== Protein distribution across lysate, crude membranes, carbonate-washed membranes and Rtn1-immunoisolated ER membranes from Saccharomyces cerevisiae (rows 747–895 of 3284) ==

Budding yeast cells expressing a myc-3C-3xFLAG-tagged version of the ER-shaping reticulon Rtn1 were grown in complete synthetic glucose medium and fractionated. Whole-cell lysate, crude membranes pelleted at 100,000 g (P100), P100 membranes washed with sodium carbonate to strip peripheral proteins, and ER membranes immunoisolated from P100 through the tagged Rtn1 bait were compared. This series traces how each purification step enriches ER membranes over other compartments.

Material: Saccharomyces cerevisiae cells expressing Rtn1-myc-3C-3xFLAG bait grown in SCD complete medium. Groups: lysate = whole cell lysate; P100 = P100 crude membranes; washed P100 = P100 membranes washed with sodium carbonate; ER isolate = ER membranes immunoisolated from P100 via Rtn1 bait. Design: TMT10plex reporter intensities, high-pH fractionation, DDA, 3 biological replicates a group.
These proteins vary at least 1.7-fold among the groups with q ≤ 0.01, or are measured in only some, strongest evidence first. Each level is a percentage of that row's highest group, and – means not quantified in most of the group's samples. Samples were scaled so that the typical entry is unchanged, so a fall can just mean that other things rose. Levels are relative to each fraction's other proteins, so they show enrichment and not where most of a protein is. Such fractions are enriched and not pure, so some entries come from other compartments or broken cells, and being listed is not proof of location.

gene	accession	description	lysate	P100	washed P100	ER isolate
RHO5	P53879	GTP-binding protein RHO5	14	24	49	100
RRP45	Q05636	Exosome complex component RRP45	100	87	8	7
BUG1	Q12191	Binder of USO1 and GRH1 protein 1	55	100	7	24
YOL075C	Q08234	Uncharacterized ABC transporter ATP-binding protein/permease YOL075C	10	16	37	100
ZRT2	Q12436	Zinc-regulated transporter 2	16	33	79	100
YGR017W	P53210	Uncharacterized protein YGR017W	100	18	11	20
BAP2	P38084	Leu/Val/Ile amino-acid permease	13	44	97	100
RPL16B	P26785	Large ribosomal subunit protein uL13B	26	60	100	15
DOS2	P54858	Protein DOS2	89	100	11	9
CWC15	Q03772	Pre-mRNA-splicing factor CWC15	94	100	12	24
DCR2	Q05924	Phosphatase DCR2	15	43	99	100
YBT1	P32386	ATP-dependent bile acid permease	15	44	100	63
FKS1	P38631	1,3-beta-glucan synthase component FKS1	13	34	72	100
LSC2	P53312	Succinate--CoA ligase [ADP-forming] subunit beta, mitochondrial	100	15	10	14
CBF1	P17106	Centromere-binding protein 1	100	24	15	7
PCM1	P38628	Phosphoacetylglucosamine mutase	100	12	13	29
FAD1	P38913	Flavin adenine dinucleotide synthase	19	15	15	100
YNR048W	P53740	Phospholipid-transporting ATPase accessory subunit CRF1	12	23	52	100
ARA1	P38115	D-arabinose dehydrogenase [NAD(P)+] heavy chain	100	12	13	4
PDC1	P06169	Pyruvate decarboxylase isozyme 1	100	9	11	7
SCM3	Q12334	Protein SCM3	18	33	14	100
CDC21	P06785	Thymidylate synthase	100	32	10	11
HCR1	Q05775	Eukaryotic translation initiation factor 3 subunit J	100	98	6	8
KTR4	P38131	Probable mannosyltransferase KTR4	14	42	100	90
ITR2	P30606	Myo-inositol transporter 2	17	34	83	100
GDA1	P32621	Guanosine-diphosphatase	14	42	100	56
GLY1	P37303	Low specificity L-threonine aldolase	100	15	15	12
ARO2	P28777	Chorismate synthase ARO2	51	100	4	23
ERG7	P38604	Lanosterol synthase ERG7	10	13	10	100
YNL115C	P53925	Uncharacterized vacuolar membrane protein YNL115C	15	39	100	77
PMC1	P38929	Calcium-transporting ATPase 2	15	41	100	73
DAP2	P18962	Dipeptidyl aminopeptidase B	14	40	100	85
HSP60	P19882	Heat shock protein 60, mitochondrial	100	38	14	12
PDR15	Q04182	ATP-dependent permease PDR15	13	24	55	100
ACO2	P39533	Homocitrate dehydratase, mitochondrial	100	21	22	16
PEX13	P80667	Peroxisomal membrane protein PEX13	16	43	97	100
YND1	P40009	Golgi apyrase	16	42	100	73
GSC2	P40989	1,3-beta-glucan synthase component GSC2	12	27	56	100
TIF3	P34167	Eukaryotic translation initiation factor 4B	100	77	9	16
IXR1	P33417	Intrastrand cross-link recognition protein	100	36	21	11
LYS9	P38999	Saccharopine dehydrogenase [NADP(+), L-glutamate-forming]	100	16	12	21
CCC1	P47818	Protein CCC1	14	42	100	46
RPL12A	P0CX53	Large ribosomal subunit protein uL11A	50	100	7	20
GBP2	P25555	Serine/arginine (SR)-type shuttling mRNA binding protein GBP2	100	34	30	12
PCT1	P13259	Choline-phosphate cytidylyltransferase	16	26	48	100
DDR48	P18899	Stress protein DDR48	100	17	10	3
VTH1	P40438	VPS10 homolog 1	15	24	43	100
YLR326W	Q06170	Uncharacterized membrane protein YLR326W	15	32	72	100
BMH1	P29311	Protein BMH1	100	14	9	6
IES2	P40154	Ino eighty subunit 2	100	54	10	24
TMN3	P40071	Transmembrane 9 superfamily member 3	13	41	100	71
PYC1	P11154	Pyruvate carboxylase 1	100	16	12	10
LYP1	P32487	Lysine-specific permease	13	33	70	100
SUI2	P20459	Eukaryotic translation initiation factor 2 subunit alpha	100	93	7	40
COQ2	P32378	4-hydroxybenzoate polyprenyltransferase, mitochondrial	17	25	62	100
KEI1	Q06346	Inositol phosphorylceramide synthase regulatory subunit KEI1	13	39	100	64
COY1	P34237	Protein CASP	16	43	100	76
EXG2	P52911	Glucan 1,3-beta-glucosidase 2	15	30	59	100
YCL012C	Q8J0M4	UPF0357 protein YCL012C	13	39	100	66
AAT2	P23542	Aspartate aminotransferase, cytoplasmic	100	30	12	22
CTR1	P49573	Copper transport protein CTR1	10	25	57	100
COX9	P07255	Cytochrome c oxidase subunit 9, mitochondrial	16	28	70	100
FMP52	P40008	Protein FMP52, mitochondrial	17	32	61	100
PHO84	P25297	Inorganic phosphate transporter PHO84	8	18	42	100
CGI121	Q03705	EKC/KEOPS complex subunit CGI121	100	37	27	14
GUK1	P15454	Guanylate kinase	100	19	10	8
SLN1	P39928	Osmosensing histidine protein kinase SLN1	13	25	58	100
RPL9A	P05738	Large ribosomal subunit protein uL6A	41	100	19	3
HSP12	P22943	12 kDa heat shock protein	100	9	8	7
FBA1	P14540	Fructose-bisphosphate aldolase	100	11	13	7
TIF11	P38912	Eukaryotic translation initiation factor 1A	100	86	14	37
PDE2	P06776	3',5'-cyclic-nucleotide phosphodiesterase 2	87	100	35	7
TPO1	Q07824	Polyamine transporter 1	12	27	64	100
TMN2	Q04562	Transmembrane 9 superfamily member 2	15	47	100	81
CAR1	P00812	Arginase	100	17	13	9
ATG27	P46989	Autophagy-related protein 27	16	47	100	78
YPT7	P32939	Ypt/Rab-type GTPase YPT7	15	24	54	100
HEK2	P38199	Heterogeneous nuclear rnp K-like protein 2	100	66	10	8
MPS2	P53159	Monopolar spindle protein 2	16	20	46	100
MMS2	P53152	Ubiquitin-conjugating enzyme variant MMS2	100	33	28	10
YTM1	Q12024	Ribosome biogenesis protein YTM1	18	35	14	100
UTP4	Q06679	U3 small nucleolar RNA-associated protein 4	54	100	8	51
GLN4	P13188	Glutamine--tRNA ligase	100	16	10	14
PRE4	P30657	Proteasome subunit beta type-7	100	32	16	13
ZWF1	P11412	Glucose-6-phosphate 1-dehydrogenase	100	51	11	12
OCH1	P31755	Initiation-specific alpha-1,6-mannosyltransferase	17	45	100	69
YBR287W	P38355	Uncharacterized transporter YBR287W	15	42	100	77
SQT1	P35184	Ribosome assembly protein SQT1	100	61	10	61
TPI1	P00942	Triosephosphate isomerase	100	9	7	13
RPL30	P14120	Large ribosomal subunit protein eL30	36	100	48	12
ANY1	Q03687	Scramblase ANY1	15	41	100	78
EPS1	P40557	ER-retained PMA1-suppressing protein 1	16	44	100	74
MRS1	P07266	Mitochondrial RNA-splicing protein MRS1	58	100	79	15
BNA1	P47096	3-hydroxyanthranilate 3,4-dioxygenase	100	23	15	8
NEO1	P40527	Phospholipid-transporting ATPase NEO1	17	44	100	67
LAP3	Q01532	Cysteine proteinase 1, mitochondrial	100	22	17	7
RPN9	Q04062	26S proteasome regulatory subunit RPN9	100	52	15	20
LEU1	P07264	3-isopropylmalate dehydratase	100	17	14	10
YER034W	P40022	Uncharacterized protein YER034W	100	96	8	–
MSB2	P32334	Signaling mucin MSB2	16	41	100	99
PEP1	P32319	Vacuolar protein sorting/targeting protein VPS10	16	44	100	92
RPL21A	Q02753	Large ribosomal subunit protein eL21A	29	69	100	14
RRP9	Q06506	Ribosomal RNA-processing protein 9	56	100	8	97
PDX3	P38075	Pyridoxamine 5'-phosphate oxidase	100	13	7	12
CAB5	Q03941	Dephospho-CoA kinase CAB5	17	28	50	100
MDH2	P22133	Malate dehydrogenase, cytoplasmic	100	92	13	24
YOL057W	Q08225	Probable dipeptidyl peptidase 3	100	22	17	3
CNS1	P33313	Hsp70/Hsp90 co-chaperone CNS1	100	60	12	13
SRM1	P21827	Guanine nucleotide exchange factor SRM1	100	74	8	8
IGO1	P53897	mRNA stability protein IGO1	100	39	8	21
RPL19A	P0CX82	Large ribosomal subunit protein eL19A	26	59	100	12
LSM5	P40089	LSM complex subunit LSM5	100	58	46	7
MRL1	Q06815	Mannose 6-phosphate receptor-like protein 1	15	42	100	59
TRM10	Q12400	tRNA (guanine(9)-N1)-methyltransferase	100	17	11	22
MET22	P32179	3'(2'),5'-bisphosphate nucleotidase	100	12	6	16
ATG9	Q12142	Autophagy-related protein 9	16	29	60	100
PUT2	P07275	Delta-1-pyrroline-5-carboxylate dehydrogenase, mitochondrial	100	18	7	11
NUP53	Q03790	Nucleoporin NUP53	17	26	36	100
GOS1	P38736	Golgi SNAP receptor complex member 1	17	44	100	81
FPR3	P38911	Peptidyl-prolyl cis-trans isomerase	36	42	15	100
VHC1	P38329	Vacuolar cation-chloride cotransporter 1	16	42	100	83
OPI10	Q08202	Protein OPI10	100	28	15	10
NOC2	P39744	Nucleolar complex protein 2	17	35	25	100
HSP26	P15992	Heat shock protein 26	100	26	19	4
YDR381C-A	Q3E6R5	Uncharacterized mitochondrial outer membrane protein YDR381C-A	14	19	50	100
LSO2	Q3E772	Protein LSO2	36	100	7	12
SKN1	P33336	Beta-glucan synthesis-associated protein SKN1	9	16	34	100
TMA23	Q03525	Protein TMA23	17	40	91	100
YCK3	P39962	Casein kinase I homolog 3	14	42	77	100
YDR262W	Q12331	FAS1 domain-containing protein YDR262W	21	27	15	100
RSR1	P13856	Ras-related protein RSR1	19	37	69	100
SUB1	P54000	RNA polymerase II transcriptional coactivator SUB1	100	69	14	46
CBC2	Q08920	Nuclear cap-binding protein subunit 2	100	37	12	18
STO1	P34160	Nuclear cap-binding protein complex subunit 1	100	35	11	9
VAR1	P02381	Small ribosomal subunit protein uS3m	32	49	100	9
KEX2	P13134	Kexin	15	43	100	64
HOM2	P13663	Aspartate-semialdehyde dehydrogenase	100	10	12	3
CLC1	P17891	Clathrin light chain	100	17	5	3
ASN2	P49090	Asparagine synthetase [glutamine-hydrolyzing] 2	100	14	13	10
GLO2	Q05584	Hydroxyacylglutathione hydrolase, cytoplasmic isozyme	100	17	15	26
GRX2	P17695	Glutaredoxin-2	17	13	26	100
NCB2	Q92317	Negative cofactor 2 complex subunit beta	100	42	6	12
PRS3	P38689	Ribose-phosphate pyrophosphokinase 3	100	70	33	8
TDA7	P53882	Topoisomerase I damage affected protein 7	16	34	73	100
RPN6	Q12377	26S proteasome regulatory subunit RPN6	100	51	18	18
IMD4	P50094	Inosine-5'-monophosphate dehydrogenase 4	100	18	10	19
EMP70	P32802	Transmembrane 9 superfamily member 1	16	43	100	92
STP1	Q00947	Transcription factor STP1	15	19	26	100
SPC19	Q03954	DASH complex subunit SPC19	100	93	3	20